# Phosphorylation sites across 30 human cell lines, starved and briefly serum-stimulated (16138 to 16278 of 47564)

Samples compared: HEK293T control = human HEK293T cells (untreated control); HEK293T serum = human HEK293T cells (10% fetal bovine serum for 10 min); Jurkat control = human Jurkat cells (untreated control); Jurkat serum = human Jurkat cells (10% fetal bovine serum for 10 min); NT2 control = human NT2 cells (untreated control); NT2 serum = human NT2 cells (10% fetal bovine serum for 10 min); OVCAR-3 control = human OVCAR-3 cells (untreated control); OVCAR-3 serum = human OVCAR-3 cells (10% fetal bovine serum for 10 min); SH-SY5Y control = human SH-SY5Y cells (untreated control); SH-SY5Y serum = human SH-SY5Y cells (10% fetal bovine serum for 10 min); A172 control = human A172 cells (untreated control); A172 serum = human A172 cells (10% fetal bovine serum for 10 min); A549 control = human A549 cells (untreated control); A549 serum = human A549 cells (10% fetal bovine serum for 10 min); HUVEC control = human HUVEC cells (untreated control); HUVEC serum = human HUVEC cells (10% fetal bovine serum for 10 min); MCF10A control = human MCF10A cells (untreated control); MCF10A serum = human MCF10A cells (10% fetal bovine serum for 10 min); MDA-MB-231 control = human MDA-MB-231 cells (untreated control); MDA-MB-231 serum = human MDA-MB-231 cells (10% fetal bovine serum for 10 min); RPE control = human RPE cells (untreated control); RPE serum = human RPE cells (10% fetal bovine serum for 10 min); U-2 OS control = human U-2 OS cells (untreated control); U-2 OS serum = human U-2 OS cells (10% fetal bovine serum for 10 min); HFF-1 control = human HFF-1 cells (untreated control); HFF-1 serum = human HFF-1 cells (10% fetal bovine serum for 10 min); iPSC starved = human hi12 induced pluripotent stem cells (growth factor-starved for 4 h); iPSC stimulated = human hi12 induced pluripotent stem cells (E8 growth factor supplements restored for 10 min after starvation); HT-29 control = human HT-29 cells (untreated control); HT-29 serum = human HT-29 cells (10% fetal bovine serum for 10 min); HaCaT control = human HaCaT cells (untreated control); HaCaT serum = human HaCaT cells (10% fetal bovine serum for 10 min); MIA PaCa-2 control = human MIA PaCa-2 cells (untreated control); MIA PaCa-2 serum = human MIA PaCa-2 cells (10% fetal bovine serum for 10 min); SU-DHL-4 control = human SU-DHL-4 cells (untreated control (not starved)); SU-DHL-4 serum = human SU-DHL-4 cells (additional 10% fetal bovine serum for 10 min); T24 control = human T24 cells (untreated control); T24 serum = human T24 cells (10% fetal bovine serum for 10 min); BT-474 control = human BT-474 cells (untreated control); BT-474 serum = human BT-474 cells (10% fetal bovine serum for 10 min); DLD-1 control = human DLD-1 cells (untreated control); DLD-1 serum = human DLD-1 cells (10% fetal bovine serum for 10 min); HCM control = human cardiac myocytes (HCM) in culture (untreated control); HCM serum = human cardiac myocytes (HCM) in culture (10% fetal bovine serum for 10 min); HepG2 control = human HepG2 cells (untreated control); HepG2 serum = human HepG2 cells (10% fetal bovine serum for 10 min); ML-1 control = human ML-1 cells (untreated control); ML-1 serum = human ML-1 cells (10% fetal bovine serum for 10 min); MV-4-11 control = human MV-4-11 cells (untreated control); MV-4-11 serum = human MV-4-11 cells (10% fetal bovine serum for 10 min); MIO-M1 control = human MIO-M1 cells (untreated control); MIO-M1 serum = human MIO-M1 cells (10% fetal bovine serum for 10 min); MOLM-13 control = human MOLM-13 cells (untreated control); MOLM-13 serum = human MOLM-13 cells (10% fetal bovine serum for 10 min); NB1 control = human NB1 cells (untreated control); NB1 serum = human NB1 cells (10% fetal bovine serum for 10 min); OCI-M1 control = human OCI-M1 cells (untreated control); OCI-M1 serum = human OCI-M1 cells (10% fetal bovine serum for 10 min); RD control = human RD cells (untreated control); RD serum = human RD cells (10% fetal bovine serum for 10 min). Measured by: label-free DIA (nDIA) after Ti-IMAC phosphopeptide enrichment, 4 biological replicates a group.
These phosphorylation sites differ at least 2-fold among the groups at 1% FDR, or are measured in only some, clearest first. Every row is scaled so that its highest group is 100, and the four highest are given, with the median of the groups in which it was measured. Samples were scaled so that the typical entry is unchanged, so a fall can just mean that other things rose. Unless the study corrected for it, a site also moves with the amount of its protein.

symbol	site	accession	protein	levels
MYO9A	S1230	B2RTY4	Unconventional myosin-IXa	SU-DHL-4 control (100), SU-DHL-4 serum (87), OVCAR-3 control (39), OVCAR-3 serum (38), median of 46 (5)
PCF11	S1161	O94913	Pre-mRNA cleavage complex 2 protein Pcf11	Jurkat serum (100), Jurkat control (96), OCI-M1 control (85), iPSC starved (83), median of 54 (23)
FAT1	S4353	Q14517	Protocadherin Fat 1	DLD-1 serum (100), HFF-1 serum (85), DLD-1 control (60), ML-1 serum (40), median of 26 (7)
EHBP1	S1021	Q8NDI1	EH domain-binding protein 1	HepG2 control (100), HFF-1 control (78), HepG2 serum (77), HFF-1 serum (34), median of 22 (4)
BTF3	S101	P20290	Transcription factor BTF3	RPE serum (100), iPSC stimulated (94), RPE control (86), iPSC starved (82), median of 48 (39)
NSD1	S543	Q96L73	Histone-lysine N-methyltransferase, H3 lysine-36 specific	iPSC stimulated (100), iPSC starved (68), NT2 serum (44), MV-4-11 control (27), median of 34 (9)
PLEKHG3	S741	A1L390	Pleckstrin homology domain-containing family G member 3	MCF10A control (100), MCF10A serum (88), HaCaT serum (42), U-2 OS serum (40), median of 34 (8)
RHBDF2	S129	Q6PJF5	Inactive rhomboid protein 2	NT2 serum (100), BT-474 control (87), MIA PaCa-2 control (85), ML-1 control (76), median of 44 (18)
ZNF609	S413	O15014	Zinc finger protein 609	SU-DHL-4 serum (100), HT-29 serum (99), T24 serum (85), SU-DHL-4 control (84), median of 60 (24)
ERCC5	S341	P28715	DNA excision repair protein ERCC-5	SU-DHL-4 control (100), SU-DHL-4 serum (94), HT-29 serum (79), HT-29 control (74), median of 60 (10)
GCN1	S786	Q92616	Stalled ribosome sensor GCN1	ML-1 serum (100), ML-1 control (92), HCM control (90), HCM serum (68), median of 60 (16)
SRRM2	S1925 and/or S1948 and/or S1960	Q9UQ35	Serine/arginine repetitive matrix protein 2	MIA PaCa-2 control (100), SU-DHL-4 control (95), SU-DHL-4 serum (95), NT2 control (91), median of 60 (10)
SRRM2	T1927 and/or T1950 and/or T1962	Q9UQ35	Serine/arginine repetitive matrix protein 2	MIA PaCa-2 control (100), SU-DHL-4 control (95), SU-DHL-4 serum (95), NT2 control (91), median of 60 (10)
PSMD2	S147	Q13200	26S proteasome non-ATPase regulatory subunit 2	SU-DHL-4 serum (100), Jurkat serum (64), Jurkat control (59), NT2 serum (44), median of 26 (16)
PHF1	S20	O43189	PHD finger protein 1	HFF-1 serum (100), HFF-1 control (79), A172 serum (49), U-2 OS serum (45), median of 60 (20)
TRIM24	S768	O15164	Transcription intermediary factor 1-alpha	iPSC stimulated (100), iPSC starved (75), MV-4-11 control (64), MV-4-11 serum (62), median of 40 (10)
IRS4	S1091	O14654	Insulin receptor substrate 4	HEK293T serum (100), HEK293T control (96), NT2 serum (<1), NT2 control (<1)
NEFM	S628 and/or S633 and/or S641	P07197	Neurofilament medium polypeptide	SH-SY5Y control (100), NB1 control (72), HEK293T control (71), NB1 serum (59), median of 16 (19)
LARP6	S56	Q9BRS8	La-related protein 6	RPE serum (100), HFF-1 serum (90), HFF-1 control (75), MIA PaCa-2 control (75), median of 42 (24)
DOCK9	T1211	Q9BZ29	Dedicator of cytokinesis protein 9	T24 control (100), NB1 control (63), MDA-MB-231 serum (55), NB1 serum (50), median of 42 (10)
KCNQ5	S457	Q9NR82	Potassium voltage-gated channel subfamily KQT member 5	HFF-1 control (100), MIO-M1 serum (59), MDA-MB-231 control (54), NB1 control (54), median of 38 (26)
SKA3	T265	Q8IX90	Spindle and kinetochore-associated protein 3	iPSC starved (100), iPSC stimulated (90), Jurkat serum (90), Jurkat control (62), median of 42 (10)
VAPB	S206	O95292	Vesicle-associated membrane protein-associated protein B/C	BT-474 serum (100), T24 control (89), BT-474 control (88), T24 serum (73), median of 60 (18)
RPL5	S230	P46777	Large ribosomal subunit protein uL18	MCF10A serum (100), iPSC stimulated (85), NT2 serum (82), MCF10A control (79), median of 46 (33)
HAPSTR1	S167	Q14CZ0	HUWE1-associated protein modifying stress responses 1	NT2 control (100), NT2 serum (87), iPSC starved (60), iPSC stimulated (57), median of 54 (11)
HERC1	T1318	Q15751	Probable E3 ubiquitin-protein ligase HERC1	NB1 control (100), NB1 serum (88), MIO-M1 control (73), ML-1 control (66), median of 54 (12)
DDHD1	S723	Q8NEL9	Phospholipase DDHD1	HFF-1 control (100), HFF-1 serum (85), NB1 serum (76), A549 control (67), median of 60 (28)
RB1CC1	S261	Q8TDY2	RB1-inducible coiled-coil protein 1	HaCaT control (100), HaCaT serum (82), OVCAR-3 control (76), OVCAR-3 serum (69), median of 52 (15)
ZBTB38	T159	Q8NAP3	Zinc finger and BTB domain-containing protein 38	HFF-1 serum (100), HFF-1 control (84), RPE serum (39), RPE control (33), median of 12 (15)
STXBP1	S516	P61764	Syntaxin-binding protein 1	NB1 control (100), NB1 serum (85), SH-SY5Y control (70), HFF-1 control (68), median of 24 (17)
TPX2	S738	Q9ULW0	Targeting protein for Xklp2	T24 control (100), MDA-MB-231 control (77), iPSC stimulated (73), T24 serum (69), median of 60 (45)
CREB1	S128	P16220	Cyclic AMP-responsive element-binding protein 1	MIO-M1 serum (100), A549 serum (92), HCM serum (86), MV-4-11 control (84), median of 58 (25)
RPRD2	S1099	Q5VT52	Regulation of nuclear pre-mRNA domain-containing protein 2	SU-DHL-4 serum (100), BT-474 serum (99), MCF10A serum (98), OCI-M1 control (97), median of 60 (40)
POM121C	S190	A8CG34	Nuclear envelope pore membrane protein POM 121C	OCI-M1 control (100), HEK293T serum (98), NB1 control (79), MIO-M1 control (77), median of 48 (18)
TYRO3	Y849	Q06418	Tyrosine-protein kinase receptor TYRO3	HepG2 serum (100), NT2 serum (69), DLD-1 serum (59), HEK293T serum (57), median of 38 (7)
NCOR2	S1323	Q9Y618	Nuclear receptor corepressor 2	RD control (100), MIO-M1 serum (95), ML-1 serum (91), RPE serum (88), median of 44 (26)
GZF1	S265	Q9H116	GDNF-inducible zinc finger protein 1	HepG2 serum (100), HepG2 control (95), OVCAR-3 control (78), OVCAR-3 serum (65), median of 50 (33)
ATF7IP	S113	Q6VMQ6	Activating transcription factor 7-interacting protein 1	NT2 serum (100), iPSC stimulated (86), OCI-M1 control (85), OCI-M1 serum (80), median of 60 (36)
SYNJ1	S1565	O43426	Synaptojanin-1	HFF-1 control (100), A172 control (93), HFF-1 serum (84), HCM control (78), median of 60 (28)
RTF1	S650	Q92541	RNA polymerase-associated protein RTF1 homolog	HaCaT serum (100), MV-4-11 control (58), MV-4-11 serum (51), Jurkat control (45), median of 34 (14)
TMEM94	S444	Q12767	Transmembrane protein 94	HFF-1 control (100), HFF-1 serum (16), A549 serum (16), MOLM-13 control (13), median of 16 (5)
BRF2	S353	Q9HAW0	Transcription factor IIIB 50 kDa subunit	SU-DHL-4 control (100), MOLM-13 control (100), MV-4-11 serum (97), MV-4-11 control (92), median of 60 (21)
AP3M1	T156	Q9Y2T2	AP-3 complex subunit mu-1	MIO-M1 serum (100), OCI-M1 control (49), U-2 OS control (35), U-2 OS serum (23), median of 22 (9)
CDK16	S95	Q00536	Cyclin-dependent kinase 16	HUVEC serum (100), MIA PaCa-2 control (97), A172 serum (81), A172 control (79), median of 50 (30)
PUM1	T112	Q14671	Pumilio homolog 1	OCI-M1 serum (100), OCI-M1 control (97), iPSC stimulated (90), NT2 serum (83), median of 60 (17)
SLIRP	S102	Q9GZT3	SRA stem-loop-interacting RNA-binding protein, mitochondrial	SU-DHL-4 serum (100), HaCaT control (92), SU-DHL-4 control (86), MIA PaCa-2 serum (84), median of 20 (23)
SRCAP	S2787	Q6ZRS2	Helicase SRCAP	HEK293T control (100), HEK293T serum (61), Jurkat serum (34), Jurkat control (32), median of 34 (14)
HSP90AA1	S641	P07900	Heat shock protein HSP 90-alpha	DLD-1 serum (100), DLD-1 control (93), BT-474 serum (82), MIA PaCa-2 serum (80), median of 58 (16)
CCDC120	S376	Q96HB5	Coiled-coil domain-containing protein 120	HT-29 serum (100), HT-29 control (77), Jurkat serum (30), HaCaT serum (30), median of 38 (9)
ERBIN	Y1104	Q96RT1	Erbin	MCF10A control (100), BT-474 control (55), BT-474 serum (49), MCF10A serum (40), median of 22 (3)
BMP2K	S14	Q9NSY1	BMP-2-inducible protein kinase	HFF-1 control (100), OCI-M1 control (56), OCI-M1 serum (44), HFF-1 serum (43), median of 46 (14)
DOCK2	S587	Q92608	Dedicator of cytokinesis protein 2	MV-4-11 control (100), MV-4-11 serum (83), SU-DHL-4 control (71), OCI-M1 control (62), median of 22 (25)
STK11IP	S404	Q8N1F8	Serine/threonine-protein kinase 11-interacting protein	MCF10A serum (100), MCF10A control (87), SU-DHL-4 serum (77), DLD-1 control (61), median of 60 (23)
SHROOM3	S910	Q8TF72	Protein Shroom3	DLD-1 control (100), HFF-1 control (86), BT-474 control (77), DLD-1 serum (69), median of 48 (31)
MCM3	T4	P25205	DNA replication licensing factor MCM3	MOLM-13 serum (100), MOLM-13 control (95), OCI-M1 control (40), iPSC starved (39), median of 50 (14)
CCDC120	S358	Q96HB5	Coiled-coil domain-containing protein 120	OVCAR-3 serum (100), MCF10A serum (79), U-2 OS serum (79), OVCAR-3 control (76), median of 24 (23)
KMT5A	S100	Q9NQR1	N-lysine methyltransferase KMT5A	OCI-M1 control (100), OCI-M1 serum (93), MDA-MB-231 control (80), BT-474 control (68), median of 38 (26)
RBMX	S277	P38159	RNA-binding motif protein, X chromosome	OCI-M1 control (100), OCI-M1 serum (79), iPSC stimulated (37), SU-DHL-4 control (35), median of 56 (8)
SRGAP3	S1029	O43295	SLIT-ROBO Rho GTPase-activating protein 3	MCF10A serum (100), MCF10A control (71), ML-1 serum (10), OVCAR-3 serum (8), median of 8 (1)
TRIO	T2625	O75962	Triple functional domain protein	NB1 control (100), HCM control (69), MIO-M1 control (63), MIO-M1 serum (42), median of 32 (9)
DDA1	Y35	Q9BW61	DET1- and DDB1-associated protein 1	A172 serum (100), SU-DHL-4 control (89), HCM serum (81), MDA-MB-231 serum (79), median of 34 (18)
DNMT1	S394	P26358	DNA (cytosine-5)-methyltransferase 1	Jurkat serum (100), MOLM-13 serum (95), iPSC stimulated (93), OCI-M1 control (89), median of 30 (25)
TSPYL1	S26	Q9H0U9	Testis-specific Y-encoded-like protein 1	T24 serum (100), ML-1 control (98), iPSC stimulated (86), MIA PaCa-2 control (70), median of 26 (15)
ARHGAP11A	S285	Q6P4F7	Rho GTPase-activating protein 11A	MIO-M1 serum (100), MOLM-13 serum (83), DLD-1 serum (80), MV-4-11 control (79), median of 60 (29)
AFAP1	S283	Q8N556	Actin filament-associated protein 1	HUVEC control (100), HUVEC serum (85), HFF-1 control (47), HCM control (31), median of 26 (13)
LZTS1	S254	Q9Y250	Leucine zipper putative tumor suppressor 1	RD control (100), RD serum (82), MV-4-11 serum (70), MV-4-11 control (67), median of 18 (20)
MAPT	S713	P10636	Microtubule-associated protein tau	NB1 control (100), NB1 serum (97), BT-474 control (10), BT-474 serum (8), median of 16 (2)
MCM2	T457	P49736	DNA replication licensing factor MCM2	HaCaT control (100), HaCaT serum (61), OVCAR-3 control (34), OVCAR-3 serum (1), median of 8 (<1)
PIK3CD	S1039	O00329	Phosphatidylinositol 4,5-bisphosphate 3-kinase catalytic subunit delta isoform	ML-1 control (100), HFF-1 control (88), ML-1 serum (79), SU-DHL-4 control (76), median of 22 (26)
SEC16A	T129	O15027	Protein transport protein Sec16A	BT-474 serum (100), NB1 control (49), A172 serum (40), NB1 serum (24), median of 20 (4)
SATB2	S13	Q9UPW6	DNA-binding protein SATB2	DLD-1 control (100), DLD-1 serum (83), OCI-M1 serum (67), OCI-M1 control (62), median of 20 (21)
RNF2	S143	Q99496	E3 ubiquitin-protein ligase RING2	iPSC starved (100), iPSC stimulated (76), NT2 control (72), SU-DHL-4 control (58), median of 32 (23)
SHANK1	S1287	Q9Y566	SH3 and multiple ankyrin repeat domains protein 1	MOLM-13 serum (100), MOLM-13 control (88), MDA-MB-231 serum (75), U-2 OS serum (73), median of 16 (14)
PCNX1	S147	Q96RV3	Pecanex-like protein 1	HEK293T serum (100), U-2 OS serum (80), HEK293T control (69), MDA-MB-231 serum (57), median of 40 (19)
DALRD3	S209	Q5D0E6	DALR anticodon-binding domain-containing protein 3	HCM serum (100), OVCAR-3 serum (77), MIO-M1 serum (72), U-2 OS serum (65), median of 30 (36)
MAP1S	S770	Q66K74	Microtubule-associated protein 1S	SU-DHL-4 control (100), NT2 control (95), SU-DHL-4 serum (91), HUVEC serum (83), median of 32 (57)
ARID1A	T1206	O14497	AT-rich interactive domain-containing protein 1A	SH-SY5Y control (100), iPSC starved (94), iPSC stimulated (91), MV-4-11 control (82), median of 58 (27)
ZBTB37	S465	Q5TC79	Zinc finger and BTB domain-containing protein 37	SU-DHL-4 control (100), SU-DHL-4 serum (97), NB1 control (48), NB1 serum (42), median of 20 (15)
PKP2	S155	Q99959	Plakophilin-2	DLD-1 control (100), MCF10A control (96), MCF10A serum (90), OVCAR-3 serum (86), median of 38 (18)
PRR12	S917	Q9ULL5	Proline-rich protein 12	SH-SY5Y control (100), NT2 control (98), HEK293T control (86), Jurkat control (77), median of 56 (20)
MAPK4	S386	P31152	Mitogen-activated protein kinase 4	MCF10A control (100), MCF10A serum (89), NB1 control (49), NB1 serum (44), median of 14 (30)
IFIT3	S237	O14879	Interferon-induced protein with tetratricopeptide repeats 3	ML-1 serum (100), RD serum (100), ML-1 control (92), RD control (86), median of 22 (29)
FOXK1	S416	P85037	Forkhead box protein K1	HEK293T control (100), HFF-1 control (98), ML-1 control (92), ML-1 serum (87), median of 60 (52)
IRS2	Y675	Q9Y4H2	Insulin receptor substrate 2	NB1 control (100), NB1 serum (92), MCF10A control (88), MCF10A serum (81), median of 18 (21)
PKN2	T958	Q16513	Serine/threonine-protein kinase N2	DLD-1 serum (100), MCF10A serum (91), MIA PaCa-2 control (89), MIA PaCa-2 serum (87), median of 60 (33)
USP28	S279	Q96RU2	Ubiquitin carboxyl-terminal hydrolase 28	NT2 serum (100), U-2 OS control (83), iPSC stimulated (73), U-2 OS serum (65), median of 60 (16)
CLASP2	S430	O75122	CLIP-associating protein 2	U-2 OS serum (100), SU-DHL-4 serum (97), MV-4-11 serum (93), MV-4-11 control (85), median of 48 (10)
GPBP1L1	S49	Q9HC44	Vasculin-like protein 1	MCF10A serum (100), OCI-M1 serum (94), MCF10A control (89), iPSC starved (86), median of 60 (36)
PRPF4	S483	O43172	U4/U6 small nuclear ribonucleoprotein Prp4	OCI-M1 control (100), OCI-M1 serum (84), DLD-1 serum (56), DLD-1 control (49), median of 52 (17)
STAU2	S455	Q9NUL3	Double-stranded RNA-binding protein Staufen homolog 2	BT-474 serum (100), BT-474 control (88), MDA-MB-231 control (87), Jurkat control (80), median of 60 (36)
PHLDB1	S1002	Q86UU1	Pleckstrin homology-like domain family B member 1	A172 control (100), A172 serum (69), HUVEC control (67), HCM control (66), median of 24 (28)
TICRR	S599	Q7Z2Z1	Treslin	HEK293T control (100), HEK293T serum (99), NT2 control (81), NT2 serum (79), median of 58 (41)
SH3D19	S65	Q5HYK7	SH3 domain-containing protein 19	HUVEC control (100), HFF-1 control (99), HFF-1 serum (84), HUVEC serum (66), median of 48 (19)
FOXR2	S139	Q6PJQ5	Forkhead box protein R2	SH-SY5Y control (100), SH-SY5Y serum (94), OVCAR-3 control (51), OVCAR-3 serum (45), median of 6 (45)
CENPU	S194	Q71F23	Centromere protein U	HEK293T control (100), BT-474 control (89), HEK293T serum (79), MIO-M1 serum (77), median of 56 (34)
HOXB9	T133	P17482	Homeobox protein Hox-B9	HT-29 control (100), HT-29 serum (97), HEK293T control (87), HEK293T serum (70), median of 16 (33)
SMAD1	S132	Q15797	Mothers against decapentaplegic homolog 1	HUVEC control (100), HUVEC serum (99), HepG2 control (63), HepG2 serum (59), median of 60 (27)
DMXL2	S1857	Q8TDJ6	DmX-like protein 2	MIO-M1 control (100), SH-SY5Y control (93), MIO-M1 serum (86), SH-SY5Y serum (85), median of 56 (35)
FAM89B	S28	Q8N5H3	Leucine repeat adapter protein 25	HUVEC control (100), HUVEC serum (95), MIO-M1 serum (54), OVCAR-3 control (47), median of 20 (22)
ADAR	S629	P55265	Double-stranded RNA-specific adenosine deaminase	HaCaT serum (100), HT-29 serum (42), MV-4-11 serum (42), HaCaT control (37), median of 20 (4)
TTK	S436	P33981	Dual specificity protein kinase TTK	iPSC stimulated (100), iPSC starved (100), MDA-MB-231 serum (64), OCI-M1 serum (64), median of 58 (25)
CEP85	S17	Q6P2H3	Centrosomal protein of 85 kDa	OCI-M1 serum (100), Jurkat control (95), OCI-M1 control (92), Jurkat serum (92), median of 56 (24)
PPP1R13B	S671	Q96KQ4	Apoptosis-stimulating of p53 protein 1	NB1 serum (100), NB1 control (96), BT-474 serum (47), HUVEC control (43), median of 54 (16)
RCSD1	S68	Q6JBY9	CapZ-interacting protein	Jurkat control (100), Jurkat serum (80), MOLM-13 serum (68), MOLM-13 control (53), median of 14 (42)
RAPGEF6	S1237	Q8TEU7	Rap guanine nucleotide exchange factor 6	HFF-1 control (100), MCF10A serum (96), MCF10A control (90), MV-4-11 serum (82), median of 58 (27)
RALGPS2	S422	Q86X27	Ras-specific guanine nucleotide-releasing factor RalGPS2	OVCAR-3 serum (100), OVCAR-3 control (93), ML-1 serum (79), MCF10A serum (79), median of 46 (19)
HNRNPA1	S368	P09651	Heterogeneous nuclear ribonucleoprotein A1	SU-DHL-4 control (100), SU-DHL-4 serum (76), T24 serum (46), U-2 OS serum (42), median of 42 (19)
UBR5	S110	O95071	E3 ubiquitin-protein ligase UBR5	OCI-M1 serum (100), MOLM-13 serum (99), MOLM-13 control (95), DLD-1 serum (93), median of 56 (35)
SFPQ	S626	P23246	Splicing factor, proline- and glutamine-rich	OCI-M1 control (100), OCI-M1 serum (87), MV-4-11 serum (86), MV-4-11 control (85), median of 58 (33)
ZRANB2	S280	O95218	Zinc finger Ran-binding domain-containing protein 2	SU-DHL-4 control (100), SU-DHL-4 serum (84), HaCaT control (12), NT2 control (6), median of 18 (1)
HSP90AB1	S307	P08238	Heat shock protein HSP 90-beta	A172 serum (100), A549 serum (72), A172 control (71), DLD-1 serum (67), median of 46 (33)
BRCA2	S3319	P51587	Breast cancer type 2 susceptibility protein	MOLM-13 serum (100), MOLM-13 control (96), MV-4-11 serum (63), MV-4-11 control (59), median of 40 (26)
PIAS1	S488	O75925	E3 SUMO-protein ligase PIAS1	MV-4-11 control (100), OVCAR-3 control (93), MV-4-11 serum (85), HT-29 control (68), median of 58 (17)
SCRIB	T1342	Q14160	Protein scribble homolog	MDA-MB-231 serum (100), RPE serum (97), A172 serum (96), MCF10A serum (91), median of 58 (33)
PRPF38B	S290	Q5VTL8	Pre-mRNA-splicing factor 38B	SU-DHL-4 serum (100), SU-DHL-4 control (92), MIA PaCa-2 serum (75), MCF10A serum (73), median of 60 (35)
NUP107	S119	P57740	Nuclear pore complex protein Nup107	MIA PaCa-2 serum (100), iPSC stimulated (92), MIA PaCa-2 control (85), iPSC starved (79), median of 54 (24)
AKAP11	S1019	Q9UKA4	A-kinase anchor protein 11	MV-4-11 serum (100), HCM control (86), MV-4-11 control (85), MIO-M1 serum (84), median of 18 (62)
DCLK2	S6	Q8N568	Serine/threonine-protein kinase DCLK2	A172 serum (100), A172 control (79), OVCAR-3 serum (8), OVCAR-3 control (7), median of 22 (1)
IVNS1ABP	S338	Q9Y6Y0	Influenza virus NS1A-binding protein	NB1 serum (100), OVCAR-3 serum (70), Jurkat serum (67), OVCAR-3 control (66), median of 60 (22)
ACIN1	S410	Q9UKV3	Apoptotic chromatin condensation inducer in the nucleus	HepG2 control (100), HepG2 serum (92), A549 control (75), Jurkat serum (69), median of 60 (41)
TGFBR2	S553	P37173	TGF-beta receptor type-2	HCM control (100), HCM serum (60), HepG2 serum (56), HepG2 control (53), median of 22 (5)
SVIL	S938	O95425	Supervillin	HaCaT serum (100), HaCaT control (57), HCM serum (34), HCM control (28), median of 16 (9)
GTF2I	S103	P78347	General transcription factor II-I	BT-474 serum (100), T24 serum (99), MV-4-11 serum (64), MV-4-11 control (56), median of 60 (17)
KIAA1671	S1312	Q9BY89	Uncharacterized protein KIAA1671	HaCaT control (100), BT-474 control (82), BT-474 serum (54), MIA PaCa-2 serum (48), median of 34 (14)
LYSMD2	S29	Q8IV50	LysM and putative peptidoglycan-binding domain-containing protein 2	A549 serum (100), A549 control (81), HUVEC serum (68), Jurkat control (68), median of 52 (24)
HDAC7	S155	Q8WUI4	Histone deacetylase 7	OVCAR-3 control (100), OVCAR-3 serum (85), SU-DHL-4 control (67), SU-DHL-4 serum (64), median of 56 (21)
PYM1	S6	Q9BRP8	Partner of Y14 and mago	iPSC starved (100), iPSC stimulated (98), NT2 control (89), HaCaT serum (75), median of 56 (25)
KMT2B	S2270	Q9UMN6	Histone-lysine N-methyltransferase 2B	MIA PaCa-2 serum (100), HT-29 control (95), HT-29 serum (90), A549 control (88), median of 60 (41)
JMY	S115	Q8N9B5	Junction-mediating and -regulatory protein	HUVEC control (100), HUVEC serum (80), MIO-M1 control (54), BT-474 control (53), median of 58 (14)
CDC27	T430	P30260	Cell division cycle protein 27 homolog	DLD-1 serum (100), ML-1 control (82), HepG2 control (48), BT-474 control (41), median of 16 (9)
HERC2	S1577	O95714	E3 ubiquitin-protein ligase HERC2	iPSC stimulated (100), U-2 OS serum (85), U-2 OS control (85), A172 serum (83), median of 50 (27)
SKIC2	S245	Q15477	Superkiller complex protein 2	OVCAR-3 serum (100), OVCAR-3 control (99), HaCaT control (98), T24 control (96), median of 60 (58)
TRERF1	T743	Q96PN7	Transcriptional-regulating factor 1	MCF10A serum (100), MIA PaCa-2 serum (75), MCF10A control (69), MDA-MB-231 serum (51), median of 56 (20)
TRERF1	T746	Q96PN7	Transcriptional-regulating factor 1	MCF10A serum (100), MIA PaCa-2 serum (75), MCF10A control (69), MDA-MB-231 serum (51), median of 56 (20)
XPNPEP1	T435	Q9NQW7	Xaa-Pro aminopeptidase 1	NB1 control (100), NB1 serum (88), RD control (78), RD serum (48), median of 30 (12)
NCOA2	S469	Q15596	Nuclear receptor coactivator 2	HT-29 control (100), SU-DHL-4 serum (94), MOLM-13 serum (92), SH-SY5Y control (81), median of 28 (30)
KIAA1671	S1506	Q9BY89	Uncharacterized protein KIAA1671	iPSC starved (100), HaCaT control (97), iPSC stimulated (71), T24 control (71), median of 42 (16)
LRCH1	T568	Q9Y2L9	Leucine-rich repeat and calponin homology domain-containing protein 1	MCF10A control (100), MCF10A serum (99), MDA-MB-231 serum (80), HFF-1 serum (66), median of 60 (27)
ATAT1	S315	Q5SQI0	Alpha-tubulin N-acetyltransferase 1	SH-SY5Y serum (100), SH-SY5Y control (90), HUVEC serum (72), HUVEC control (68), median of 60 (14)
POLR2A	S1917	P24928	DNA-directed RNA polymerase II subunit RPB1	Jurkat control (100), HEK293T control (90), SU-DHL-4 control (88), HEK293T serum (84), median of 48 (51)
LIN28B	S203	Q6ZN17	Protein lin-28 homolog B	HepG2 serum (100), HepG2 control (94), OCI-M1 control (57), OCI-M1 serum (56), median of 20 (24)